## Proteome of Eastern Grey Kangaroo spermatozoa from the caput, corpus and cauda epididymis [1-288 of 577]

Spermatozoa leave the testis immature and gain motility and fertilizing ability as they pass through the epididymis, from the head (caput) through the body (corpus) to the tail (cauda). Here sperm were recovered by swim-out from minced caput, corpus and cauda tissue of adult Eastern Grey Kangaroos, a marsupial, and their proteins were measured by data-independent acquisition mass spectrometry. Peptides were matched to sequences from two related marsupials, the koala and the wombat.

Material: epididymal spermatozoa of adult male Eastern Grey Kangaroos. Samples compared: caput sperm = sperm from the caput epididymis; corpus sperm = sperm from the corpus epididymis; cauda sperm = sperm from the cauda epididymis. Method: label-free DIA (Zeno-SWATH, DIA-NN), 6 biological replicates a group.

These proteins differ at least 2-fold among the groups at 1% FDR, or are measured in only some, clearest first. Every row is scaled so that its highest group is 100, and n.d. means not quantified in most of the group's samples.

Symbol,Protein,Matched species,caput sperm,corpus sperm,cauda sperm
ALDH7A1,Alpha-aminoadipic semialdehyde dehydrogenase,Vombatus ursinus,100,27,8
PGAP2,Acyltransferase PGAP2,Vombatus ursinus,100,32,12
TM9SF4,Transmembrane 9 superfamily member,Vombatus ursinus,100,47,12
LOC110202102,Acrosin,Phascolarctos cinereus,8,44,100
TM9SF2,Transmembrane 9 superfamily member,Vombatus ursinus,100,36,14
PSAT1,Phosphoserine aminotransferase,Phascolarctos cinereus,100,79,13
SCARB2,Scavenger receptor class B member 2,Vombatus ursinus,19,100,11
LOC110207506,Carboxylic ester hydrolase,Phascolarctos cinereus,11,71,100
LAMP1,Lysosome-associated membrane glycoprotein 1,Phascolarctos cinereus,100,87,16
MAN1A1,"alpha-1,2-Mannosidase",Vombatus ursinus,100,63,18
ACPP,acid phosphatase,Phascolarctos cinereus,32,100,11
KIAA2013,KIAA2013,Vombatus ursinus,100,47,19
RCN1,Reticulocalbin-1,Phascolarctos cinereus,100,49,11
ODF1,Outer dense fiber protein 1,Vombatus ursinus,100,18,11
LOC110213139,Cytochrome c,Phascolarctos cinereus,30,22,100
MS4A5,Membrane-spanning 4-domains subfamily A member 5,Phascolarctos cinereus,23,26,100
FSCN1,Fascin,Vombatus ursinus,20,18,100
SLC35B2,Adenosine 3'-phospho 5'-phosphosulfate transporter 1,Vombatus ursinus,100,39,19
RPN1,Dolichyl-diphosphooligosaccharide--protein glycosyltransferase subunit 1,Vombatus ursinus,100,54,23
TXNDC5,Thioredoxin domain-containing protein 5,Phascolarctos cinereus,100,40,20
CPQ,Carboxypeptidase Q,Phascolarctos cinereus,25,100,14
DAD1,Dolichyl-diphosphooligosaccharide--protein glycosyltransferase subunit DAD1,Phascolarctos cinereus,100,42,19
PRMT5,Protein arginine N-methyltransferase 5,Phascolarctos cinereus,22,37,100
HSP90B1,Endoplasmin,Phascolarctos cinereus,100,28,18
PI16,Peptidase inhibitor 16,Phascolarctos cinereus,100,36,21
RPN2,Dolichyl-diphosphooligosaccharide--protein glycosyltransferase subunit 2,Vombatus ursinus,100,54,22
DDOST,Dolichyl-diphosphooligosaccharide--protein glycosyltransferase 48 kDa subunit,Vombatus ursinus,100,43,22
HEXB,Beta-hexosaminidase,Phascolarctos cinereus,100,81,15
SORD,Sorbitol dehydrogenase,Vombatus ursinus,19,37,100
ACSBG1,Long-chain-fatty-acid--CoA ligase ACSBG1,Phascolarctos cinereus,39,100,22
WDR77,Methylosome protein WDR77,Vombatus ursinus,23,35,100
TM9SF1,Transmembrane 9 superfamily member,Vombatus ursinus,100,65,22
ASRGL1,Isoaspartyl peptidase/L-asparaginase,Phascolarctos cinereus,22,24,100
HEXB,Beta-hexosaminidase,Vombatus ursinus,100,96,17
CUTC,Copper homeostasis protein cutC homolog,Vombatus ursinus,25,33,100
DHRS7,Dehydrogenase/reductase 7,Vombatus ursinus,22,65,100
LOC114028859,Dehydrogenase/reductase 4,Vombatus ursinus,100,30,21
HSPA5,Endoplasmic reticulum chaperone BIP,Phascolarctos cinereus,100,41,24
LOC110193529,medium-chain acyl-CoA ligase,Phascolarctos cinereus,30,23,100
ERLIN2,Erlin,Vombatus ursinus,100,60,25
ASAH1,Acid ceramidase,Phascolarctos cinereus,93,100,18
GPX4,Glutathione peroxidase,Vombatus ursinus,100,13,17
FAM3A,Protein FAM3A isoform X8,Phascolarctos cinereus,100,53,19
GBA,Glucosylceramidase,Phascolarctos cinereus,61,100,21
GOLM2,Protein GOLM2,Vombatus ursinus,100,47,22
HSPA2,Heat shock-related 70 kDa protein 2,Vombatus ursinus,100,24,26
LOC110218358,Uncharacterized protein LOC110218358 isoform X1,Phascolarctos cinereus,100,26,21
LDHC,L-lactate dehydrogenase,Vombatus ursinus,28,26,100
STT3A,Dolichyl-diphosphooligosaccharide--protein glycosyltransferase subunit STT3A,Vombatus ursinus,100,69,27
TUSC3,Tumor suppressor candidate 3,Vombatus ursinus,100,39,29
LMAN2,Vesicular integral-membrane protein VIP36,Phascolarctos cinereus,100,51,26
CA13,Carbonic anhydrase,Phascolarctos cinereus,25,44,100
EPCAM,Epithelial cell adhesion molecule,Phascolarctos cinereus,100,84,29
AGPAT3,Phospholipid/glycerol acyltransferase domain-containing protein,Vombatus ursinus,41,100,21
FHL5,Four and a half LIM domains 5,Vombatus ursinus,28,39,100
APOA4,Apolipoprotein A-IV,Vombatus ursinus,100,25,11
TPPP2,Tubulin polymerization-promoting protein family member 2,Phascolarctos cinereus,28,31,100
CSNK2A1,Casein kinase II subunit alpha,Phascolarctos cinereus,32,43,100
CALR,Calreticulin,Phascolarctos cinereus,100,39,27
ENDOD1,Endonuclease domain-containing 1 protein,Phascolarctos cinereus,46,23,100
HSPA4L,Heat shock 70 kDa protein 4L,Vombatus ursinus,100,32,24
DHRS11,Dehydrogenase/reductase SDR family member 11,Phascolarctos cinereus,27,44,100
PYCR3,Pyrroline-5-carboxylate reductase,Phascolarctos cinereus,100,35,26
ANXA11,Annexin,Phascolarctos cinereus,100,74,33
LOC110209480,Glutathione S-transferase omega,Phascolarctos cinereus,100,42,31
GNS,N-acetylglucosamine-6-sulfatase,Vombatus ursinus,64,100,28
ALDH3A2,Aldehyde dehydrogenase,Phascolarctos cinereus,74,100,24
CA5B,Carbonic anhydrase,Vombatus ursinus,33,32,100
HSPA4L,Heat shock 70 kDa protein 4L,Phascolarctos cinereus,100,29,24
MANF,Mesencephalic astrocyte derived neurotrophic factor,Vombatus ursinus,100,27,25
SOD2,Superoxide dismutase,Phascolarctos cinereus,31,42,100
SPCS2,Signal peptidase complex subunit 2,Phascolarctos cinereus,100,70,32
LOC114046127,ATP-dependent (S)-NAD(P)H-hydrate dehydratase,Vombatus ursinus,30,40,100
BCAT2,Branched-chain-amino-acid aminotransferase,Phascolarctos cinereus,28,32,100
CTH,Cystathionine gamma-lyase,Phascolarctos cinereus,24,100,56
GPD2,Glycerol-3-phosphate dehydrogenase,Phascolarctos cinereus,100,24,28
CISD2,CDGSH iron-sulfur domain-containing protein 2,Vombatus ursinus,100,78,28
PDIA6,Protein disulfide-isomerase A6,Vombatus ursinus,100,44,29
ME2,Malic enzyme,Vombatus ursinus,35,46,100
LOC110193114,"Very long-chain specific acyl-CoA dehydrogenase, mitochondrial",Phascolarctos cinereus,37,41,100
DNAH8,"LOW QUALITY PROTEIN: dynein heavy chain 8, axonemal",Phascolarctos cinereus,32,41,100
LDHA,L-lactate dehydrogenase,Phascolarctos cinereus,38,34,100
MPC2,Mitochondrial pyruvate carrier,Vombatus ursinus,40,30,100
HPRT1,Hypoxanthine-guanine phosphoribosyltransferase,Phascolarctos cinereus,21,26,100
NCAM2,Neural cell adhesion molecule 2,Phascolarctos cinereus,42,100,29
LOC110193499,LOW QUALITY PROTEIN: ATP-binding cassette sub-family A member 3-like,Phascolarctos cinereus,33,40,100
ALDOA,Fructose-bisphosphate aldolase,Phascolarctos cinereus,38,42,100
GLG1,Golgi apparatus protein 1,Vombatus ursinus,100,69,28
ESYT1,Extended synaptotagmin-1,Phascolarctos cinereus,33,39,100
PRDX5,Peroxiredoxin-5,Phascolarctos cinereus,33,40,100
NADSYN1,Glutamine-dependent NAD(+) synthetase,Phascolarctos cinereus,27,46,100
DECR1,"2,4-dienoyl-CoA reductase [(3E)-enoyl-CoA-producing], mitochondrial",Vombatus ursinus,33,41,100
LOC110220092,Histone H1.4-like,Phascolarctos cinereus,22,60,100
AK1,Adenylate kinase isoenzyme 1,Phascolarctos cinereus,33,42,100
LETM2,"LETM1 domain-containing protein LETM2, mitochondrial",Phascolarctos cinereus,32,50,100
HMGB3,High mobility group protein B3,Phascolarctos cinereus,100,36,32
PPIA,Peptidyl-prolyl cis-trans isomerase,Phascolarctos cinereus,100,52,32
ANXA6,Annexin,Phascolarctos cinereus,69,100,31
ACO1,Cytoplasmic aconitate hydratase,Vombatus ursinus,71,100,29
LOC110200972,Glyceraldehyde-3-phosphate dehydrogenase,Phascolarctos cinereus,29,40,100
LOC114029414,phosphopyruvate hydratase,Vombatus ursinus,35,47,100
PYGL,"Alpha-1,4 glucan phosphorylase",Phascolarctos cinereus,25,71,100
ARL1,ADP-ribosylation factor-like protein 1,Phascolarctos cinereus,100,68,35
LOC114037604,Phosphoglycerate kinase,Vombatus ursinus,31,46,100
ACADVL,"Very long-chain specific acyl-CoA dehydrogenase, mitochondrial",Vombatus ursinus,38,47,100
ABHD10,"Palmitoyl-protein thioesterase ABHD10, mitochondrial",Vombatus ursinus,37,33,100
LOC110221646,ATP-binding cassette sub-family A member 3-like isoform X1,Phascolarctos cinereus,38,44,100
LOC110206774,Pyruvate dehydrogenase E1 component subunit alpha,Phascolarctos cinereus,35,44,100
PACRG,Parkin coregulated gene protein isoform X2,Phascolarctos cinereus,35,47,100
PSMA8,Proteasome subunit alpha type,Phascolarctos cinereus,33,50,100
COTL1,Coactosin-like protein,Vombatus ursinus,100,88,29
GK,glycerol kinase,Phascolarctos cinereus,35,55,100
AUH,"Methylglutaconyl-CoA hydratase, mitochondrial",Phascolarctos cinereus,37,45,100
LOC114052413,Ketimine reductase mu-crystallin,Vombatus ursinus,35,44,100
NSDHL,"Sterol-4-alpha-carboxylate 3-dehydrogenase, decarboxylating",Phascolarctos cinereus,100,65,34
COX6B2,Cytochrome c oxidase subunit,Vombatus ursinus,34,38,100
CS,Citrate synthase,Phascolarctos cinereus,33,39,100
TUBA3D,,Vombatus ursinus,33,45,100
LOC110194123,peptidylprolyl isomerase,Phascolarctos cinereus,100,87,27
CSNK2B,Casein kinase II subunit beta,Vombatus ursinus,37,44,100
LOC110219648,Tubulin alpha chain,Phascolarctos cinereus,36,44,100
PNP,Purine nucleoside phosphorylase,Phascolarctos cinereus,100,69,32
LOC114025146,Choline/carnitine acyltransferase domain-containing protein,Vombatus ursinus,40,44,100
HIBADH,3-hydroxyisobutyrate dehydrogenase,Phascolarctos cinereus,37,45,100
LOC114052001,ABC transporter domain-containing protein,Vombatus ursinus,34,41,100
CORO1B,Coronin,Vombatus ursinus,100,54,32
HK1,hexokinase,Vombatus ursinus,33,48,100
INPP1,Inositol polyphosphate 1-phosphatase,Phascolarctos cinereus,34,64,100
HYOU1,Hypoxia up-regulated protein 1,Phascolarctos cinereus,100,81,29
DNAL1,Dynein axonemal light chain 1,Vombatus ursinus,36,47,100
PPEF1,Serine/threonine-protein phosphatase with EF-hands,Vombatus ursinus,38,41,100
GK5,Glycerol kinase 5,Vombatus ursinus,75,100,30
ALDH4A1,Multifunctional fusion protein,Vombatus ursinus,64,41,100
ATP5PD,"ATP synthase peripheral stalk subunit d, mitochondrial",Vombatus ursinus,51,37,100
GAPDH,Glyceraldehyde-3-phosphate dehydrogenase,Phascolarctos cinereus,38,61,100
RENBP,N-acylglucosamine 2-epimerase,Phascolarctos cinereus,38,49,100
PFKP,ATP-dependent 6-phosphofructokinase,Vombatus ursinus,36,65,100
P4HA1,Prolyl 4-hydroxylase subunit alpha-1,Phascolarctos cinereus,26,100,84
ACADSB,"Short/branched chain specific acyl-CoA dehydrogenase, mitochondrial",Phascolarctos cinereus,35,48,100
CHDH,Choline dehydrogenase,Vombatus ursinus,39,53,100
MAN2C1,alpha-mannosidase,Phascolarctos cinereus,36,46,100
RSPH9,Radial spoke head protein 9 homolog,Vombatus ursinus,34,45,100
MYL6,Myosin light polypeptide 6 isoform X2,Phascolarctos cinereus,100,82,30
CFAP52,Cilia- and flagella-associated protein 52,Phascolarctos cinereus,37,49,100
CFAP20,Cilia and flagella associated protein 20,Vombatus ursinus,38,46,100
RSPH6A,Radial spoke head protein 6 homolog A isoform X1,Phascolarctos cinereus,37,43,100
PRRC1,Protein PRRC1,Vombatus ursinus,100,80,33
IPO4,Importin-4,Phascolarctos cinereus,41,48,100
NADSYN1,Glutamine-dependent NAD(+) synthetase,Vombatus ursinus,32,46,100
HEXA,Beta-hexosaminidase,Vombatus ursinus,83,100,29
AK7,Adenylate kinase 7,Vombatus ursinus,40,48,100
GATD3,Glutamine amidotransferase class 1 domain containing 3,Vombatus ursinus,40,44,100
LOC114053410,Mitochondrial nucleoid factor 1,Vombatus ursinus,40,47,100
LOC110197514,Histone H2A,Phascolarctos cinereus,33,41,100
EFCAB6,EF-hand calcium-binding domain-containing protein 6,Phascolarctos cinereus,43,39,100
A0A4X2L1B2,Large ribosomal subunit protein P2,Vombatus ursinus,100,53,32
COPB1,Coatomer subunit beta,Vombatus ursinus,100,75,39
DNAI1,Dynein axonemal intermediate chain 1,Phascolarctos cinereus,37,47,100
ACO2,"Aconitate hydratase, mitochondrial",Vombatus ursinus,40,46,100
SRI,Sorcin,Vombatus ursinus,100,76,38
LOC110208551,Sugar phosphate phosphatase,Phascolarctos cinereus,31,46,100
NUP210L,Nuclear pore membrane glycoprotein 210-like isoform X4,Phascolarctos cinereus,41,56,100
CMPK2,"UMP-CMP kinase 2, mitochondrial",Vombatus ursinus,41,45,100
SEL1L,Protein sel-1 homolog 1,Phascolarctos cinereus,100,48,40
ACADM,"Medium-chain specific acyl-CoA dehydrogenase, mitochondrial",Vombatus ursinus,40,55,100
PGP,Glycerol-3-phosphate phosphatase,Vombatus ursinus,100,41,29
SPAG16,Sperm-associated antigen 16 protein,Phascolarctos cinereus,37,48,100
CS,Citrate synthase,Vombatus ursinus,39,54,100
AK8,Adenylate kinase 8,Phascolarctos cinereus,39,50,100
MFF,Mitochondrial fission factor,Vombatus ursinus,40,52,100
DYNLT1,Dynein light chain Tctex-type 1,Phascolarctos cinereus,37,45,100
DNAH8,Dynein axonemal heavy chain 8,Vombatus ursinus,39,52,100
LOC110216880,Disintegrin and metalloproteinase domain-containing protein 30-like,Phascolarctos cinereus,34,43,100
LRRC23,Leucine-rich repeat-containing protein 23,Phascolarctos cinereus,40,51,100
ALDH9A1,4-trimethylaminobutyraldehyde dehydrogenase,Phascolarctos cinereus,43,49,100
DNAJB13,DnaJ homolog subfamily B member 13,Phascolarctos cinereus,42,48,100
HADHA,"Trifunctional enzyme subunit alpha, mitochondrial",Phascolarctos cinereus,41,50,100
VAT1L,Synaptic vesicle membrane protein VAT-1 homolog-like,Phascolarctos cinereus,100,90,34
PGK1,Phosphoglycerate kinase,Vombatus ursinus,42,53,100
HADHB,"Trifunctional enzyme subunit beta, mitochondrial",Phascolarctos cinereus,41,52,100
CFAP45,Cilia- and flagella-associated protein 45,Phascolarctos cinereus,41,48,100
RSPH9,Radial spoke head protein 9 homolog,Phascolarctos cinereus,38,50,100
DNAH17,Dynein axonemal heavy chain 17,Phascolarctos cinereus,39,51,100
COPA,Coatomer subunit alpha,Phascolarctos cinereus,100,74,40
ADSL,Adenylosuccinate lyase,Vombatus ursinus,36,48,100
COII,Cytochrome c oxidase subunit 2,Vombatus ursinus,42,41,100
OSTC,Oligosaccharyltransferase complex subunit,Phascolarctos cinereus,100,82,34
PDIA3,Protein disulfide-isomerase,Vombatus ursinus,100,47,35
SPCS3,Signal peptidase complex subunit 3,Vombatus ursinus,100,79,38
LOC110200709,Membrane-spanning 4-domains subfamily A member 14-like,Phascolarctos cinereus,41,46,100
CFAP91,Cilia- and flagella-associated protein 91,Vombatus ursinus,39,51,100
ALDH4A1,Multifunctional fusion protein,Phascolarctos cinereus,67,43,100
LOC114032246,Proline dehydrogenase,Vombatus ursinus,41,48,100
PRKAR2A,cAMP-dependent protein kinase type II-alpha regulatory subunit,Phascolarctos cinereus,37,51,100
ANXA7,Annexin,Vombatus ursinus,100,75,38
LYRM4,LYR motif containing 4,Vombatus ursinus,39,45,100
GUK1,Guanylate kinase,Vombatus ursinus,47,42,100
DLD,Dihydrolipoyl dehydrogenase,Phascolarctos cinereus,44,47,100
DYNLL2,Dynein light chain,Vombatus ursinus,39,39,100
RGS22,Regulator of G-protein signaling 22 isoform X1,Phascolarctos cinereus,42,45,100
SLC25A31,ADP/ATP translocase,Phascolarctos cinereus,40,45,100
LOC114030441,Glycerol-3-phosphate dehydrogenase [NAD(+)],Vombatus ursinus,40,39,100
LOC114040494,Spermatogenesis-associated protein 20,Vombatus ursinus,100,43,34
MYL12B,Myosin regulatory light chain 12B,Phascolarctos cinereus,100,82,39
LOC114047010,Gelsolin,Vombatus ursinus,30,100,84
ASPA,Aspartoacylase,Vombatus ursinus,33,45,100
RPL30,Large ribosomal subunit protein eL30,Phascolarctos cinereus,100,76,36
SPAG6,Sperm-associated antigen 6,Vombatus ursinus,36,45,100
UGGT1,UDP-glucose ceramide glucosyltransferase-like 1,Vombatus ursinus,100,62,40
MAPK1,Mitogen-activated protein kinase,Vombatus ursinus,100,66,37
LOC114043289,EF-hand domain-containing protein,Vombatus ursinus,35,41,100
A0A4X2K447,ATP synthase subunit alpha,Vombatus ursinus,43,46,100
A0A4X2LHH1,"Carnitine O-palmitoyltransferase 2, mitochondrial",Vombatus ursinus,39,49,100
ODF3,Outer dense fiber protein 3,Phascolarctos cinereus,38,49,100
DNAH17,Dynein axonemal heavy chain 17,Vombatus ursinus,40,49,100
MOV10,RNA helicase,Vombatus ursinus,88,100,42
LRRC18,Leucine-rich repeat-containing protein 18,Vombatus ursinus,42,53,100
KPNA3,Importin subunit alpha,Vombatus ursinus,83,100,32
COPG1,Coatomer subunit gamma,Vombatus ursinus,100,72,42
TTC25,Outer dynein arm-docking complex subunit 4,Phascolarctos cinereus,39,49,100
LOC110214904,Radial spoke head 1 homolog,Phascolarctos cinereus,40,53,100
IDH3A,"Isocitrate dehydrogenase [NAD] subunit, mitochondrial",Phascolarctos cinereus,42,55,100
COPB2,Coatomer subunit beta',Vombatus ursinus,100,69,41
RPL36,60S ribosomal protein L36,Vombatus ursinus,100,89,43
CCDC183,Coiled-coil domain-containing protein 183 isoform X1,Phascolarctos cinereus,40,52,100
ESYT2,Extended synaptotagmin-2,Vombatus ursinus,39,48,100
LOC110198459,Alpha-N-acetylglucosaminidase,Phascolarctos cinereus,100,64,31
NME5,Nucleoside diphosphate kinase homolog 5,Vombatus ursinus,39,52,100
CFAP58,Cilia- and flagella-associated protein 58 isoform X1,Phascolarctos cinereus,42,51,100
DNAI2,Dynein axonemal intermediate chain 2,Phascolarctos cinereus,42,49,100
ABCA3,ATP binding cassette subfamily A member 3,Vombatus ursinus,44,59,100
DNAH7,Dynein axonemal heavy chain 7,Phascolarctos cinereus,44,53,100
SCPEP1,Carboxypeptidase,Phascolarctos cinereus,80,100,30
PARK7,Parkinson disease protein 7 homolog,Phascolarctos cinereus,42,62,100
CD2AP,CD2-associated protein,Vombatus ursinus,100,33,35
SLC25A1,"Tricarboxylate transport protein, mitochondrial",Vombatus ursinus,100,38,66
ACADSB,"Short/branched chain specific acyl-CoA dehydrogenase, mitochondrial",Vombatus ursinus,43,46,100
A0A4X2JSX4,SPTY2D1 opposite strand,Vombatus ursinus,40,55,100
RPL10A,Ribosomal protein,Vombatus ursinus,100,80,38
TAGLN,Transgelin,Vombatus ursinus,40,23,100
LOC114043332,sn-1-specific diacylglycerol lipase ABHD11,Vombatus ursinus,36,39,100
CCDC114,Coiled-coil domain-containing protein 114,Phascolarctos cinereus,40,48,100
ERGIC1,Endoplasmic reticulum-Golgi intermediate compartment protein,Vombatus ursinus,100,40,49
VAT1,Synaptic vesicle membrane protein VAT-1 homolog,Vombatus ursinus,100,66,36
NPEPL1,Aminopeptidase like 1,Vombatus ursinus,42,63,100
WDR63,WD repeat-containing protein 63 isoform X1,Phascolarctos cinereus,41,43,100
DNAH10,"LOW QUALITY PROTEIN: dynein heavy chain 10, axonemal",Phascolarctos cinereus,45,57,100
PPP3CC,Serine/threonine-protein phosphatase,Phascolarctos cinereus,41,52,100
TSSK1B,non-specific serine/threonine protein kinase,Vombatus ursinus,41,45,100
MAN2B1,Alpha-mannosidase,Vombatus ursinus,100,89,33
KIF9,Kinesin-like protein,Phascolarctos cinereus,40,52,100
A0A4X2MCC4,"Tricarboxylate transport protein, mitochondrial",Vombatus ursinus,35,40,100
DLST,"Dihydrolipoyllysine-residue succinyltransferase component of 2-oxoglutarate dehydrogenase complex, mitochondrial",Vombatus ursinus,44,52,100
DNAH2,Dynein axonemal heavy chain 2,Vombatus ursinus,44,50,100
CCDC65,Dynein regulatory complex subunit 2,Vombatus ursinus,42,54,100
LRRC34,Leucine-rich repeat-containing protein 34 isoform X1,Phascolarctos cinereus,40,56,100
TOE1,Target of EGR1 protein 1,Vombatus ursinus,38,48,100
LAP3,Cytosol aminopeptidase,Vombatus ursinus,45,51,100
MYH9,Myosin-10,Vombatus ursinus,94,100,45
PKM,Pyruvate kinase,Phascolarctos cinereus,47,55,100
QRICH2,Glutamine-rich protein 2,Phascolarctos cinereus,36,51,100
LOC114034326,Cytochrome c oxidase subunit 6C,Vombatus ursinus,45,48,100
PGAM2,Phosphoglycerate mutase,Vombatus ursinus,41,55,100
CTSC,Dipeptidyl peptidase 1,Phascolarctos cinereus,71,100,32
CALU,Calumenin,Phascolarctos cinereus,100,64,31
COPZ1,Coatomer subunit zeta,Phascolarctos cinereus,100,74,46
CLTC,Clathrin heavy chain,Vombatus ursinus,100,73,43
GPT,alanine transaminase,Phascolarctos cinereus,48,41,100
DNALI1,Axonemal dynein light intermediate polypeptide 1,Phascolarctos cinereus,40,48,100
DYNLL1,Dynein light chain,Vombatus ursinus,31,51,100
LOC114042642,"Cytochrome c oxidase subunit 5A, mitochondrial",Vombatus ursinus,43,46,100
DNAJC3,DnaJ homolog subfamily C member 3,Phascolarctos cinereus,100,55,36
CFAP77,Cilia and flagella associated protein 77,Vombatus ursinus,44,52,100
GNPDA2,Glucosamine-6-phosphate isomerase,Vombatus ursinus,46,39,100
RSPH3,Radial spoke head protein 3 homolog isoform X1,Phascolarctos cinereus,45,50,100
NME8,Thioredoxin domain-containing protein 3 isoform X1,Phascolarctos cinereus,40,51,100
SLC25A18,Mitochondrial glutamate carrier 2,Phascolarctos cinereus,45,55,100
RANBP17,RAN binding protein 17,Vombatus ursinus,39,45,100
CSNK2A2,Casein kinase II subunit alpha,Vombatus ursinus,45,55,100
DBI,Acyl-CoA-binding protein,Vombatus ursinus,34,44,100
CRYZ,Crystallin zeta,Vombatus ursinus,39,100,64
CCDC81,Coiled-coil domain containing 81,Vombatus ursinus,44,53,100
TPP2,Tripeptidyl-peptidase 2,Vombatus ursinus,40,55,100
CLMN,Calmin,Vombatus ursinus,100,55,39
TTC38,Tetratricopeptide repeat protein 38,Phascolarctos cinereus,100,74,34
IVD,"Isovaleryl-CoA dehydrogenase, mitochondrial",Phascolarctos cinereus,45,58,100
POR,NADPH--cytochrome P450 reductase,Vombatus ursinus,35,51,100
ME1,Malic enzyme,Phascolarctos cinereus,42,89,100

Proteins that peak in caput sperm are largely endoplasmic reticulum and lysosomal machinery, including the oligosaccharyltransferase subunits RPN1, RPN2, DDOST and DAD1, the chaperone HSP90B1, and LAMP1 and beta-hexosaminidase (HEXB). This fits shedding of residual cytoplasm and loss of glycosidases during transit. Cauda sperm instead peak for axonemal proteins such as TEKT3, SAXO1 and RSPH6A and for acrosin. Because sperm were collected by swim-out from minced tissue, some caput-high proteins may come from epididymal epithelium or fluid rather than the sperm themselves.